# Amino acids and related metabolites in human serum across COVID-19 severity groups and SARS-CoV-2-negative patients (targeted LC-MS/MS)

Leftover serum from people given SARS-CoV-2 RT-PCR tests at two Japanese hospitals in 2020 was analysed by targeted triple-quadrupole LC-MS/MS for amino acids and related metabolites. Infected patients were sampled within five days of symptom onset and grouped by how severe their illness later became: asymptomatic, mild (no pneumonia), moderate (pneumonia) or severe disease needing intensive care or ventilation. PCR-negative patients served as the comparison group. Tryptophan is broken down to kynurenine by the enzymes IDO and TDO, and IDO is induced by interferon during infection.

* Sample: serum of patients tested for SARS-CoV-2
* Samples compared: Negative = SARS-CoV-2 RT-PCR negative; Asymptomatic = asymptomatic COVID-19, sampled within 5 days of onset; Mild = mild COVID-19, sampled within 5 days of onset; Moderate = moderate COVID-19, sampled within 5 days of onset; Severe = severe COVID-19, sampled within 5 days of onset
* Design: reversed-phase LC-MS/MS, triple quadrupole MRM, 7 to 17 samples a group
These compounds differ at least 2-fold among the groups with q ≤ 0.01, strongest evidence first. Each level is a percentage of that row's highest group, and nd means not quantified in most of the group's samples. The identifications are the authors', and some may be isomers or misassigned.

| name | Negative | Asymptomatic | Mild | Moderate | Severe |
| --- | --- | --- | --- | --- | --- |
| Adenylosuccinic acid | 22 | 26 | 33 | 57 | 100 |
| Kynurenine | 48 | 50 | 57 | 82 | 100 |
| Kynurenic acid | 32 | 56 | 37 | 66 | 100 |
| 3-Hydroxykynurenine | 46 | 43 | 32 | 85 | 100 |
| Pantothenic acid | 62 | 49 | 44 | 65 | 100 |
| Cystathionine | 100 | 69 | 43 | 78 | 99 |

Kynurenine, 3-hydroxykynurenine and kynurenic acid, all products of tryptophan breakdown, are highest in patients who progressed to severe disease. Adenylosuccinic acid, an intermediate of de novo purine synthesis, rises steadily from the PCR-negative group to the severe group. Comorbidities were not an exclusion criterion, so some of the differences may reflect underlying illness as well as infection.